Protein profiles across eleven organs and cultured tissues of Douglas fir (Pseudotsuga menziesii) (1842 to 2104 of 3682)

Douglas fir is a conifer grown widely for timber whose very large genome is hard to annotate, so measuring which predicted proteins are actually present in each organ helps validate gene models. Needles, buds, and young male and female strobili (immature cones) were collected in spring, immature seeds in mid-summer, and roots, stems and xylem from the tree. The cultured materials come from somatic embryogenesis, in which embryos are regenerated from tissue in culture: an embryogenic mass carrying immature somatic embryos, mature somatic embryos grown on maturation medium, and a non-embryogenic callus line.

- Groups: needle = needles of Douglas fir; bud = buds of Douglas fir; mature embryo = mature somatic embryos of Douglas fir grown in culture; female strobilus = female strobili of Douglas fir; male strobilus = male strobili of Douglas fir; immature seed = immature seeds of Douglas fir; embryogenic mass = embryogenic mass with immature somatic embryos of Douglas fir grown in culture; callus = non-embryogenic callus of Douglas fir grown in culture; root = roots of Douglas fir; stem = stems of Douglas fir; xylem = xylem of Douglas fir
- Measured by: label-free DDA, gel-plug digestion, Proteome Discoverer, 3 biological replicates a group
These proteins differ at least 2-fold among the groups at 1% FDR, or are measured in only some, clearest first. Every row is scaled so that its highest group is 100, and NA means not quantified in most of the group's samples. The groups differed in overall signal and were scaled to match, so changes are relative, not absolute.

gene_or_accession	name	needle	bud	mature embryo	female strobilus	male strobilus	immature seed	embryogenic mass	callus	root	stem	xylem
PSME_00023415-RA	heterogeneous nuclear ribonucleoprotein 1	NA	21	100	39	36	20	56	39	7	37	3
PSME_00032877-RA	probable aldo-keto reductase 1 isoform X2	100	7	37	NA	4	20	18	49	19	14	NA
PSME_00026375-RA	protein disulfide oxidoreductase, putative	71	19	NA	15	23	10	14	100	29	50	30
PSME_00011256-RA	Chaperone binding,ATPase activators	19	18	25	61	45	10	100	13	53	7	NA
PSME_00004165-RA	eukaryotic translation initiation factor 4G-like	NA	37	78	66	25	23	69	8	11	21	100
PSME_00004639-RA	glycoside hydrolase family 18 protein	5	NA	36	NA	NA	NA	100	32	15	4	3
PSME_00011759-RA	histone H3.3-like	59	96	63	43	13	100	16	9	34	33	NA
PSME_00044004-RA	nitrogen regulatory protein P-II homolog	46	72	47	59	75	37	21	16	41	69	100
PSME_00040346-RA	probable histone H2A.5	100	87	46	52	32	62	7	5	33	46	NA
PSME_00008449-RA	ubiquitin-conjugating enzyme E2 variant 1D-like	6	94	47	36	100	22	44	22	63	23	47
PSME_00029121-RA	outer envelope protein 61	16	24	18	22	30	12	15	16	32	32	100
PSME_00050089-RA	trans-cinnamate 4-monooxygenase	35	85	9	67	100	NA	39	16	86	50	NA
PSME_00033899-RA	protein FLX-like 3	19	93	100	66	44	35	25	44	42	58	12
PSME_00003890-RA	PUTATIVE TYPE 1 MEMBRANE family protein	NA	55	26	17	100	NA	44	7	24	15	9
PSME_00012753-RA	latex abundant family protein	32	78	57	55	100	12	23	49	81	55	61
PSME_00018978-RA	probable methionine--tRNA ligase	19	33	100	47	20	17	90	50	40	16	NA
PSME_00031787-RA	bifunctional 3-dehydroquinate dehydratase/shikimate dehydrogenase, chloroplastic isoform X1	42	42	14	62	34	18	19	78	100	38	21
PSME_00002992-RA	eukaryotic translation initiation factor 2 subunit beta isoform X1	11	23	16	33	41	64	35	38	100	14	NA
PSME_00021145-RA	phosphoribosylformylglycinamidine cyclo-ligase, chloroplastic/mitochondrial	52	30	65	31	54	20	47	97	15	67	100
PSME_00004319-RA	probable phenylalanine--tRNA ligase beta subunit	NA	13	55	NA	100	10	23	17	8	13	37
PSME_00015562-RA	nucleoside diphosphate kinase 3-like	100	20	20	20	31	18	15	15	33	49	11
PSME_00034982-RA	probable protein kinase At2g41970	6	39	36	35	51	NA	51	55	100	14	14
PSME_00009653-RA	acetyl-CoA carboxylase 1-like	29	59	40	100	70	14	96	58	77	40	51
PSME_00042725-RA	60S ribosomal protein L26-1	13	28	14	27	8	100	29	4	10	5	NA
PSME_00051893-RA	L-lactate dehydrogenase A-like	100	37	57	39	16	13	21	68	18	15	26
PSME_00019285-RA	ribonucleoside-diphosphate reductase large subunit isoform X2	NA	100	22	30	50	NA	19	3	25	15	NA
PSME_00012645-RA	magnesium-chelatase subunit ChlI, chloroplastic	100	34	37	81	NA	NA	15	13	7	NA	NA
PSME_00016621-RA	60S ribosomal protein L17-2-like isoform X1	40	100	87	75	10	66	50	16	42	17	NA
PSME_00015027-RA	phosphoglucan phosphatase DSP4, amyloplastic	45	10	46	20	25	NA	13	20	24	34	100
PSME_00005064-RA	protein disulfide isomerase-like 2-3	18	28	33	43	88	47	71	100	96	31	59
PSME_00028832-RA	zeaxanthin epoxidase, chloroplastic-like isoform X1	NA	4	1	2	8	NA	7	3	100	NA	NA
PSME_00006615-RA	DNA replication licensing factor MCM7-like isoform X2	7	100	35	51	NA	7	74	6	16	NA	NA
PSME_00012694-RA	bifunctional glutamate/proline--tRNA ligase-like isoform X2	NA	27	100	13	12	77	73	10	6	6	NA
PSME_00019022-RA	cysteine synthase	54	14	17	24	36	53	32	46	62	21	100
PSME_00006420-RA	conserved oligomeric Golgi complex subunit 3	8	NA	2	100	16	NA	6	2	22	NA	NA
PSME_00000923-RA	biotin carboxylase 1, chloroplastic	20	26	61	35	100	97	26	40	23	19	20
PSME_00034191-RA	peroxidase 4-like	NA	10	7	25	6	NA	3	8	3	40	100
PSME_00019961-RA	Stearoy-ACP desaturase	21	9	77	12	NA	100	14	6	19	8	NA
PSME_00023537-RA	14 kDa zinc-binding protein	47	45	44	34	36	40	16	36	52	58	100
PSME_00002590-RA	4-hydroxy-tetrahydrodipicolinate synthase, chloroplastic-like	13	41	57	43	23	4	83	100	7	NA	NA
PSME_00054486-RA	glutathione S-transferase U17	100	NA	10	3	8	NA	18	24	13	1	NA
PSME_00016110-RA	ruBisCO large subunit-binding protein subunit alpha	100	33	51	85	19	40	53	61	12	31	26
PSME_00024987-RA	cationic peroxidase 1-like	100	67	12	97	77	NA	18	NA	25	55	NA
PSME_00017410-RA	phosphoenolpyruvate carboxykinase	45	32	61	16	60	100	58	24	14	23	NA
PSME_00039516-RA	primary amine oxidase	100	5	18	NA	10	51	55	67	37	38	66
PSME_00002298-RA	GDSL esterase/lipase CPRD49	48	100	10	97	73	70	NA	27	18	14	13
PSME_00047624-RA	dihydrolipoyllysine-residue acetyltransferase component 1 of pyruvate dehydrogenase complex, mitochondrial isoform X1	19	23	20	16	28	13	16	41	28	22	100
PSME_00010306-RA	phosphoenolpyruvate carboxykinase	NA	20	37	6	NA	30	100	5	3	15	NA
PSME_00047559-RA	cationic peroxidase 1-like	NA	NA	3	14	10	NA	7	83	10	3	100
PSME_00010968-RA	T-complex protein 1 subunit gamma	57	94	100	43	62	97	74	95	78	27	11
PSME_00014932-RA	caffeoylshikimate esterase	100	5	31	14	NA	NA	NA	NA	NA	29	22
PSME_00001319-RA	Raffinose synthase family protein isoform 3	100	1	4	NA	1	NA	2	1	NA	5	5
PSME_00034623-RA	desiccation-related protein clone PCC6-19-like	NA	NA	34	NA	100	7	6	NA	NA	NA	NA
PSME_00013311-RA	RAB GTPase homolog B1C	19	18	15	17	33	21	11	20	25	34	100
PSME_00008877-RA	(RS)-norcoclaurine 6-O-methyltransferase	NA	NA	NA	NA	3	NA	3	12	NA	13	100
PSME_00029857-RA	acid phosphatase 1-like	NA	8	NA	7	3	NA	NA	13	2	100	48
PSME_00054889-RA	alcohol dehydrogenase	5	NA	13	3	5	NA	38	9	100	9	NA
PSME_00003134-RA	WD-40 repeat-containing protein MSI4-like	11	100	70	60	39	11	44	36	20	45	17
PSME_00008063-RA	coatomer subunit beta-1	8	49	13	100	57	79	44	22	62	39	24
PSME_00021451-RA	Uncharacterized protein TCM_040556	NA	NA	NA	NA	NA	NA	5	4	100	NA	NA
PSME_00035462-RA	probable ATP synthase 24 kDa subunit, mitochondrial	20	25	7	13	18	100	55	37	95	32	NA
PSME_00023140-RA	purple acid phosphatase 23 isoform X2	7	12	100	11	4	30	30	11	5	NA	NA
PSME_00017173-RA	probable aldo-keto reductase 1	34	54	20	19	21	17	11	60	100	25	47
PSME_00047810-RA	40S ribosomal protein S25, putative	27	93	48	100	30	92	31	11	47	11	NA
PSME_00040104-RA	caleosin isoform X1	NA	4	27	NA	24	100	30	15	28	29	NA
PSME_00054019-RA	probable cinnamyl alcohol dehydrogenase 1	35	12	21	10	29	31	2	32	100	89	46
PSME_00000402-RA	protease Do-like 5, chloroplastic	100	3	NA	4	NA	5	NA	NA	6	10	NA
PSME_00007869-RA	isocitrate lyase	24	NA	NA	NA	9	100	NA	1	NA	11	NA
PSME_00010397-RA	peptidyl-prolyl cis-trans isomerase FKBP20-1	62	85	57	36	45	NA	14	15	23	100	10
PSME_00047495-RA	Delta(3,5)-Delta(2,4)-dienoyl-CoA isomerase	32	10	9	6	9	22	31	100	9	12	NA
PSME_00040415-RA	ATP-dependent RNA helicase-like protein DB10	26	NA	19	7	NA	35	100	3	7	8	NA
PSME_00025506-RA	60S ribosomal protein L8, putative	14	36	47	67	8	100	44	28	28	12	NA
PSME_00006251-RA	26S proteasome regulatory subunit RPN13	48	35	100	40	26	82	80	74	37	46	11
PSME_00014905-RA	FRIGIDA-like protein 4a	53	100	52	45	36	14	43	37	21	40	11
PSME_00010578-RA	clustered mitochondria protein homolog isoform X1	100	21	27	53	3	NA	NA	NA	NA	22	NA
PSME_00003381-RA	senescence/dehydration-associated protein	6	20	9	23	6	18	2	30	5	10	100
PSME_00000113-RA	pyridoxal biosynthesis protein PDX2	52	61	4	100	50	NA	19	4	40	35	14
PSME_00015601-RA	hexokinase-2-like	25	18	22	24	29	20	34	54	86	34	100
PSME_00030516-RA	probable protein phosphatase 2C 9	4	NA	2	3	NA	NA	NA	NA	NA	9	100
PSME_00002003-RA	soluble inorganic pyrophosphatase 6, chloroplastic-like	100	38	5	37	42	NA	15	62	61	86	40
PSME_00012742-RA	probable methyltransferase PMT5 isoform X1	NA	27	21	93	100	NA	87	NA	44	5	NA
PSME_00020973-RA	random slug protein 5-like	44	57	100	41	64	14	72	43	82	6	52
PSME_00031168-RA	T-complex protein 1 subunit epsilon-like	9	29	23	29	24	100	79	96	29	24	14
PSME_00003544-RA	lipase-like PAD4	9	NA	NA	NA	NA	100	NA	5	5	6	NA
PSME_00028525-RA	bifunctional protein FolD 4, chloroplastic isoform X1	13	7	21	5	3	61	100	89	9	7	3
PSME_00036688-RA		13	NA	100	NA	63	16	NA	NA	NA	2	NA
PSME_00041149-RA	pyrophosphate-energized vacuolar membrane proton pump-like	3	4	16	6	21	26	100	4	3	NA	NA
PSME_00051999-RA	naringenin,2-oxoglutarate 3-dioxygenase-like	NA	NA	100	23	NA	77	NA	NA	5	NA	NA
PSME_00043997-RA	ADP,ATP carrier protein 2, chloroplastic	92	17	10	24	10	18	NA	4	NA	100	56
PSME_00004273-RA	20 kDa chaperonin, chloroplastic-like	50	30	34	62	47	33	20	41	28	38	100
PSME_00011313-RA	uncharacterized Rho GTPase-activating protein At5g61530 isoform X2	32	41	8	27	100	6	9	12	21	17	NA
PSME_00017784-RA	eukaryotic translation initiation factor 3 subunit B	17	33	57	36	21	29	56	100	26	19	NA
PSME_00003063-RA	transcription elongation factor SPT6	17	NA	100	NA	3	9	NA	2	NA	9	9
PSME_00019388-RA	nascent polypeptide-associated complex subunit alpha-like protein 1	19	90	69	31	51	25	100	30	20	5	NA
PSME_00026808-RA	60S ribosomal protein L30-like	NA	58	15	83	94	17	31	16	100	12	36
PSME_00000183-RA	eukaryotic translation initiation factor 2 subunit 3-like	100	46	23	44	31	19	25	28	30	29	30
PSME_00011995-RA	NAD-dependent malic enzyme 59 kDa isoform, mitochondrial	49	56	43	61	13	14	83	100	51	60	45
PSME_00008131-RA	protein WEAK CHLOROPLAST MOVEMENT UNDER BLUE LIGHT 1	66	29	11	51	33	53	22	23	72	36	100
PSME_00018077-RA	ER membrane protein complex subunit 8/9 homolog	5	81	38	63	100	63	36	20	85	75	40
PSME_00027953-RA	CLP protease proteolytic subunit 2	100	38	14	35	18	26	17	40	25	82	48
PSME_00005544-RA	TCP-1/cpn60 chaperonin family protein	14	35	36	27	23	100	28	25	24	20	20
PSME_00046523-RA	probable protein phosphatase 2C 44	100	14	9	7	20	43	13	8	42	3	NA
PSME_00022541-RA	apoptotic chromatin condensation inducer in the nucleus isoform X1	NA	7	100	7	25	11	78	37	7	17	8
PSME_00014615-RA	zinc finger protein, putative	NA	NA	NA	5	5	NA	NA	NA	NA	100	38
PSME_00047489-RA	elongation factor 1-alpha isoform 1	10	21	100	16	15	42	49	39	21	18	NA
PSME_00034627-RA	probable methyltransferase PMT18 isoform X2	7	35	10	100	17	NA	30	NA	10	NA	NA
PSME_00045246-RA	glycogen phosphorylase 1	11	10	100	8	8	60	3	3	NA	12	5
PSME_00008345-RA	E3 ubiquitin-protein ligase RGLG2	18	54	10	69	66	NA	8	47	27	53	100
PSME_00003809-RA	Maf protein-like protein	100	57	20	29	33	NA	24	24	25	25	8
PSME_00049168-RA	UBA and UBX domain-containing protein At4g15410	100	71	34	35	59	19	16	15	26	44	54
PSME_00019987-RA	zinc finger protein GIS2	NA	4	100	31	NA	13	34	11	2	NA	NA
PSME_00017953-RA	probable linoleate 9S-lipoxygenase 5 isoform X1	100	3	NA	3	3	21	4	10	NA	11	6
PSME_00051045-RA	aspartate aminotransferase, chloroplastic isoform X1	100	13	18	33	46	25	49	38	28	21	17
PSME_00019729-RA	cytosolic aldehyde dehydrogenase	10	91	97	9	9	NA	38	100	NA	8	NA
PSME_00027822-RA	ranBP2-type zinc finger protein At1g67325-like	3	NA	100	2	NA	4	61	72	<1	NA	NA
PSME_00043925-RA	zeatin O-glucosyltransferase	100	NA	14	NA	4	NA	NA	NA	NA	8	NA
PSME_00013827-RA	naringenin,2-oxoglutarate 3-dioxygenase isoform X2	25	NA	NA	3	NA	100	NA	NA	NA	NA	NA
PSME_00007812-RA	eukaryotic translation initiation factor 3 subunit C	40	100	52	94	67	12	38	15	26	51	6
PSME_00048866-RA	aminoacylase-1 isoform X2	27	12	12	13	12	11	18	15	32	35	100
PSME_00004498-RA	coatomer subunit beta'-1-like isoform X1	NA	11	33	26	19	26	100	43	14	7	NA
PSME_00031431-RA	U3 small nucleolar RNA-associated protein 18 homolog	NA	100	19	64	50	49	42	6	7	9	NA
PSME_00009614-RA	lysosomal beta glucosidase-like	NA	95	40	84	27	NA	13	100	31	NA	33
PSME_00027295-RA	early nodulin-like protein 2	28	49	97	61	11	NA	45	100	76	5	11
PSME_00028821-RA	replication protein A 70 kDa DNA-binding subunit B-like	NA	100	18	31	4	NA	11	NA	NA	NA	NA
PSME_00023643-RA	selenoprotein O-like, partial	100	31	17	30	29	NA	19	20	20	37	67
PSME_00025180-RA	ATP synthase subunit beta vacuolar, putative	17	35	47	35	79	36	92	100	33	36	41
PSME_00002052-RA	Polymerase/histidinol phosphatase-like	NA	100	55	32	35	3	53	20	4	6	NA
PSME_00008876-RA	(R,S)-reticuline 7-O-methyltransferase	9	25	8	13	7	NA	11	NA	10	10	100
PSME_00004877-RA	GDSL esterase/lipase 2-like	5	44	6	14	36	NA	66	21	54	100	18
PSME_00034312-RA	putative phosphatidylglycerol/phosphatidylinositol transfer protein DDB_G0282179	30	30	55	19	49	44	40	90	23	81	100
PSME_00024380-RA	GEM-like protein 5	NA	NA	45	5	66	47	NA	NA	NA	11	100
PSME_00000598-RA	putative protease Do-like 14	9	21	32	NA	14	NA	36	100	17	16	NA
PSME_00045686-RA	lon protease homolog, mitochondrial-like, partial	49	38	25	33	27	21	81	100	32	23	10
PSME_00001722-RA	probable rhamnogalacturonate lyase B	17	7	100	5	18	32	9	3	4	28	8
PSME_00027608-RA	tubulin beta-1 chain isoform X2	47	51	21	51	34	NA	13	48	100	67	76
PSME_00007173-RA	serine/threonine-protein phosphatase PP2A catalytic subunit	55	46	77	40	32	71	89	87	100	43	17
PSME_00005636-RA	pyrophosphate--fructose 6-phosphate 1-phosphotransferase subunit beta	31	91	32	100	59	42	22	28	69	30	77
PSME_00042511-RA	Thioredoxin	NA	5	NA	3	3	9	NA	100	2	10	3
PSME_00000532-RA	ketol-acid reductoisomerase, chloroplastic	34	48	100	62	40	36	73	70	41	18	27
PSME_00001415-RA	argininosuccinate lyase, chloroplastic	3	12	18	25	34	68	41	100	39	23	34
PSME_00052834-RA	malate dehydrogenase, chloroplastic-like isoform X1	67	49	30	62	100	30	22	61	63	48	76
PSME_00018592-RA	FRIGIDA-like protein 3	12	100	53	96	42	5	30	29	11	33	13
PSME_00036061-RA	lactoylglutathione lyase/glyoxalase I family protein	NA	NA	NA	4	100	NA	NA	NA	NA	NA	NA
PSME_00029877-RA	alpha carbonic anhydrase 7	NA	27	2	26	43	NA	3	6	NA	5	100
PSME_00032742-RA	DNA binding protein	14	18	100	6	NA	NA	88	47	92	NA	NA
PSME_00048815-RA	DNA-directed RNA polymerases II, IV and V subunit 3	19	32	100	17	36	30	40	25	22	20	16
PSME_00008088-RA	LOW QUALITY PROTEIN: probable alanine--tRNA ligase, chloroplastic	100	4	8	13	3	NA	10	6	3	10	NA
PSME_00017761-RA	40S ribosomal protein S23	32	56	89	45	22	100	43	10	29	10	NA
PSME_00019526-RA	selenium-binding protein 1	54	32	100	14	29	89	45	41	25	34	44
PSME_00028046-RA	NADH dehydrogenase	100	62	12	50	85	21	16	18	NA	57	100
PSME_00006860-RA	ubiquitin carboxyl-terminal hydrolase 13 isoform X1	17	52	100	62	10	68	31	4	32	35	NA
PSME_00006470-RA	methylthioribose-1-phosphate isomerase	100	24	7	17	9	21	16	89	44	24	48
PSME_00028437-RA	phytochrome-associated serine/threonine-protein phosphatase	5	6	7	20	12	45	63	100	32	14	14
PSME_00004120-RA	translocon-associated protein, beta subunit precursor, putative	28	25	100	3	15	57	58	25	17	12	NA
PSME_00030822-RA	peptide-N4-(N-acetyl-beta-glucosaminyl)asparagine amidase A-like isoform X2	NA	24	9	17	17	17	34	100	10	14	35
PSME_00001948-RA	26S protease regulatory subunit 7	23	100	15	68	34	70	15	28	52	50	50
PSME_00014373-RA	thiol protease aleurain-like	100	24	17	23	66	12	55	67	74	44	64
PSME_00030573-RA	serine carboxypeptidase-like 45	NA	NA	4	NA	NA	NA	100	<1	NA	NA	NA
PSME_00038984-RA	diphosphomevalonate decarboxylase-like	73	22	54	24	19	41	21	35	21	51	100
PSME_00051129-RA	ubiquitin carboxyl-terminal hydrolase isozyme L5-like	33	57	35	37	52	84	51	87	100	48	5
PSME_00030829-RA	indole-3-acetic acid-amido synthetase GH3.6	11	NA	4	10	NA	22	8	100	5	4	4
PSME_00038346-RA	leukotriene A-4 hydrolase homolog	14	56	100	51	25	60	51	47	21	7	NA
PSME_00028690-RA	probable serine/threonine-protein kinase At4g35230	20	33	30	100	8	NA	7	19	40	26	36
PSME_00008322-RA	probable pectinesterase/pectinesterase inhibitor 51	13	14	58	19	32	NA	4	100	5	19	53
PSME_00056311-RA	UDP-glycosyltransferase 73C3	NA	NA	19	NA	NA	5	NA	NA	5	36	100
PSME_00005642-RA	probable phospholipid hydroperoxide glutathione peroxidase	100	25	4	4	8	40	31	36	27	56	81
PSME_00052837-RA	aspartic proteinase nepenthesin-1-like	NA	NA	2	NA	NA	NA	100	NA	NA	NA	NA
PSME_00041041-RA	clavaminate synthase-like protein At3g21360	100	13	13	4	11	4	6	15	20	52	15
PSME_00026579-RA	S-adenosylmethionine synthase 5	59	23	8	26	100	NA	NA	2	19	5	NA
PSME_00000976-RA	hsp70-binding protein 1-like	24	64	48	54	51	37	18	25	46	51	100
PSME_00030563-RA	organellar oligopeptidase A	93	15	34	21	11	38	74	100	43	32	6
PSME_00011872-RA	Fatty acid biosynthesis 1 isoform 1	12	29	88	27	100	66	42	27	11	16	35
PSME_00023616-RA	tubulin gamma-1 chain	NA	17	8	18	13	100	NA	6	11	7	6
PSME_00002523-RA	V-type proton ATPase subunit a3	NA	NA	8	4	10	20	100	11	4	3	NA
PSME_00051407-RA	(RS)-norcoclaurine 6-O-methyltransferase	100	NA	NA	NA	NA	NA	NA	NA	NA	2	NA
PSME_00056562-RA	UDP-glycosyltransferase 73D1-like	17	11	89	9	6	7	35	46	64	53	100
PSME_00000628-RA	Fatty acid hydroxylase superfamily isoform 2	14	9	7	8	14	NA	7	100	10	6	84
PSME_00010463-RA	putative cell division cycle ATPase	NA	21	100	NA	22	10	6	NA	5	29	55
PSME_00004957-RA	protein disulfide isomerase-like 1-5	11	47	64	60	100	83	74	60	59	81	57
PSME_00043956-RA	Nucleic acid-binding, OB-fold-like protein	NA	56	19	78	91	75	28	15	77	81	100
PSME_00032739-RA	KH domain-containing protein At4g18375-like	69	100	NA	60	42	14	NA	NA	21	66	93
PSME_00008789-RA	pyruvate kinase, cytosolic isozyme	17	17	53	32	11	42	40	100	34	23	31
PSME_00019974-RA	UBP1-associated protein 2C	14	39	27	15	55	8	38	35	31	74	100
PSME_00035247-RA	mannose-6-phosphate isomerase 1-like	17	15	81	35	24	NA	4	100	93	66	15
PSME_00016087-RA	thaumatin-like protein	16	2	9	4	4	NA	2	100	3	21	8
PSME_00053512-RA	3-oxo-Delta(4,5)-steroid 5-beta-reductase	30	27	41	24	31	27	15	32	23	37	100
PSME_00047154-RA	not_annotated	23	71	11	60	NA	18	100	57	39	16	20
PSME_00030056-RA	luminal-binding protein 5	29	39	16	45	100	38	35	31	41	24	21
PSME_00016793-RA	T-complex protein 1 subunit alpha	6	36	34	37	27	79	81	100	60	14	13
PSME_00034041-RA	5-methyltetrahydropteroyltriglutamate--homocysteine methyltransferase	NA	NA	100	4	NA	NA	59	8	5	NA	NA
PSME_00024386-RA	E3 ubiquitin-protein ligase ORTHRUS 2 isoform X1	5	16	NA	17	4	100	2	NA	NA	2	NA
PSME_00003039-RA	probable aquaporin PIP2-2	NA	5	NA	14	18	24	8	43	100	20	8
PSME_00006965-RA	Actin-like ATPase superfamily protein isoform 1	17	13	25	6	11	27	76	100	18	5	NA
PSME_00003421-RA	cytochrome c	73	55	22	31	85	16	17	21	62	72	100
PSME_00009589-RA	acyl-CoA-binding domain-containing protein 4-like isoform X2	22	74	44	62	100	NA	59	24	80	23	13
PSME_00011537-RA	thylakoid lumenal 17.4 kDa protein, chloroplastic	100	5	NA	10	NA	NA	NA	NA	5	16	NA
PSME_00024557-RA	histone H3.3	19	100	8	34	5	NA	NA	41	22	8	NA
PSME_00032139-RA	monocopper oxidase-like protein SKU5	8	45	100	19	18	NA	13	93	48	16	NA
PSME_00029245-RA	zeaxanthin epoxidase, chloroplastic-like isoform X1	8	22	58	28	70	22	64	22	100	20	47
PSME_00035274-RA	serine carboxypeptidase 1	100	NA	NA	NA	NA	NA	NA	NA	NA	3	NA
PSME_00039771-RA	eukaryotic translation initiation factor 2 subunit alpha-like	34	59	74	59	59	98	83	100	58	34	13
PSME_00034626-RA	probable methyltransferase PMT17 isoform X1	NA	28	6	100	9	7	27	4	17	8	NA
PSME_00037712-RA	Tetratricopeptide repeat protein 1	27	100	31	85	62	17	37	6	15	9	NA
PSME_00043263-RA	protein PMR5	26	7	8	10	14	NA	14	26	99	100	8
PSME_00046196-RA	ADP,ATP carrier protein 2, chloroplastic	9	32	100	21	18	24	15	7	50	18	25
PSME_00023641-RA	hyoscyamine 6-dioxygenase-like	100	4	NA	NA	9	14	NA	5	NA	NA	NA
PSME_00041937-RA	UDP-glycosyltransferase 74E1	NA	4	NA	36	100	NA	NA	6	NA	21	NA
PSME_00001595-RA	acidic leucine-rich nuclear phosphoprotein 32-related protein	7	100	73	50	43	NA	47	20	25	79	29
PSME_00023998-RA	zinc ion-binding protein, putative	43	14	48	22	73	NA	100	73	46	40	31
PSME_00022532-RA	not_annotated	NA	NA	NA	NA	46	NA	NA	NA	6	100	NA
PSME_00050084-RA	60S ribosomal protein L9	74	100	86	76	40	84	71	25	75	39	NA
PSME_00003906-RA	D-glycerate 3-kinase, chloroplastic	100	6	NA	8	NA	20	4	49	4	46	21
PSME_00030425-RA	Protein disulfide-isomerase	18	14	35	22	27	68	13	13	20	24	100
PSME_00035372-RA	ATP sulfurylase 2	21	30	19	52	100	15	29	9	15	NA	NA
PSME_00044559-RA	Quinone reductase family protein	28	9	25	20	17	67	46	34	100	17	7
PSME_00017755-RA	DAG protein, chloroplastic	9	18	93	23	22	47	100	87	15	18	NA
PSME_00007380-RA	probable adenylate kinase 1, chloroplastic	10	49	6	43	100	NA	7	NA	19	6	8
PSME_00002437-RA	protein decapping 5 isoform X1	NA	3	100	77	20	23	98	52	NA	4	NA
PSME_00040978-RA	UDP-glycosyltransferase 74F1-like	NA	NA	9	NA	43	89	NA	7	13	NA	100
PSME_00053009-RA	small nuclear ribonucleoprotein-associated proteins B and B'	NA	NA	2	NA	NA	6	100	NA	NA	NA	NA
PSME_00010184-RA	triosphosphate isomerase-like protein	33	32	57	31	24	66	37	54	23	41	100
PSME_00016282-RA	FAM10 family protein At4g22670	11	44	100	33	34	61	37	61	44	19	NA
PSME_00010906-RA	acetolactate synthase small subunit 1, chloroplastic-like	28	75	100	46	42	59	73	69	26	20	40
PSME_00013895-RA	translation factor GUF1 homolog, mitochondrial	NA	NA	4	NA	NA	100	NA	9	NA	31	4
PSME_00039551-RA	putative clathrin assembly protein At2g25430	100	17	27	10	18	2	17	19	19	23	12
PSME_00032578-RA	cinnamoyl-CoA reductase 1-like	35	3	14	4	NA	NA	11	100	7	37	41
PSME_00035333-RA	NADH--cytochrome b5 reductase 1-like	30	100	57	93	50	51	25	18	77	40	44
PSME_00055339-RA	probable glutathione S-transferase	100	13	66	NA	NA	59	NA	NA	93	9	NA
PSME_00018627-RA	lactoylglutathione lyase isoform X1	43	35	54	47	40	40	24	27	18	62	100
PSME_00015164-RA	probable 6-phosphogluconolactonase 4, chloroplastic isoform X1	16	4	45	NA	NA	15	29	100	6	NA	NA
PSME_00007060-RA		NA	88	16	99	10	NA	NA	29	22	100	27
PSME_00020958-RA	actin-7-like	14	55	NA	85	86	NA	NA	NA	23	49	100
PSME_00042689-RA	bifunctional dihydroflavonol 4-reductase/flavanone 4-reductase	100	6	NA	NA	6	6	NA	NA	NA	7	16
PSME_00004099-RA	cytochrome c oxidase subunit 5b-2, mitochondrial	39	53	16	39	73	14	34	29	49	87	100
PSME_00020981-RA	fumarate hydratase 1, mitochondrial	85	53	28	29	57	18	67	94	100	37	20
PSME_00000506-RA	elongation factor G-2, mitochondrial	31	11	49	5	15	NA	100	33	23	NA	NA
PSME_00008087-RA	LOW QUALITY PROTEIN: probable alanine--tRNA ligase, chloroplastic	100	5	4	6	NA	NA	10	10	NA	5	NA
PSME_00013096-RA	2-oxoglutarate dehydrogenase, mitochondrial-like	NA	12	23	45	6	NA	100	77	14	79	NA
PSME_00007711-RA	regulator of nonsense transcripts 1 homolog	7	6	100	12	10	18	88	18	4	25	NA
PSME_00015981-RA	ABC transporter F family member 1-like	48	54	28	100	98	40	84	8	81	47	NA
PSME_00027717-RA	eukaryotic translation initiation factor 3 subunit H	21	71	22	83	57	37	81	100	29	44	30
PSME_00047839-RA	uninformative	100	4	NA	8	7	NA	4	NA	NA	26	NA
PSME_00000549-RA	proline iminopeptidase	32	14	26	18	22	46	14	34	17	36	100
PSME_00019978-RA	glutathione S-transferase U17-like	100	11	8	10	12	40	5	25	16	4	46
PSME_00010469-RA	nuclear transport factor 2	19	33	21	27	47	81	40	35	100	35	51
PSME_00037865-RA	endo-1,3	23	21	17	16	22	55	27	97	49	25	100
PSME_00016489-RA		100	NA	8	NA	NA	16	79	8	6	34	NA
PSME_00051690-RA	60S ribosomal protein L15-1	75	50	55	3	17	88	100	94	26	19	32
PSME_00026854-RA	embryonic protein DC-8 isoform X2	NA	NA	5	NA	100	NA	NA	NA	NA	4	NA
PSME_00049163-RA	glycine-rich RNA-binding protein blt801-like	35	100	25	56	58	14	63	83	42	40	50
PSME_00001174-RA	photosystem II 44 kDa protein (chloroplast)	100	5	NA	NA	NA	NA	NA	NA	NA	33	NA
PSME_00028857-RA	Soluble inorganic pyrophosphatase	72	27	18	19	50	36	60	43	100	36	77
PSME_00027723-RA	aldehyde dehydrogenase family 3 member H1-like isoform X2	21	2	5	12	100	11	89	31	35	8	12
PSME_00035355-RA	multiple organellar RNA editing factor 2, chloroplastic-like	100	72	37	63	28	NA	27	33	16	11	16
PSME_00013238-RA	phosphoglucomutase, cytoplasmic 2	44	20	30	28	43	64	21	26	26	35	100
PSME_00036777-RA	tryptophan synthase beta chain 1-like	23	27	33	14	47	25	16	84	55	45	100
PSME_00013966-RA	Aspartic proteinase Asp1 precursor, putative	NA	8	8	7	66	NA	100	26	19	6	11
PSME_00056929-RA	alpha-1,4-glucan-protein synthase	12	9	16	9	100	11	27	41	36	21	67
PSME_00023028-RA	ABC transporter B family member 15-like	27	11	100	9	13	NA	8	90	NA	22	8
PSME_00001725-RA	cystathionine beta-lyase, putative	NA	19	42	15	11	76	47	100	24	18	11
PSME_00042482-RA	erlin-2-B	23	43	48	36	96	80	33	33	19	53	100
PSME_00009858-RA	amidophosphoribosyltransferase, chloroplastic-like	17	26	92	18	11	21	46	100	13	18	16
PSME_00018097-RA	ankyrin repeat domain-containing protein 2	100	13	NA	82	15	NA	NA	11	9	25	41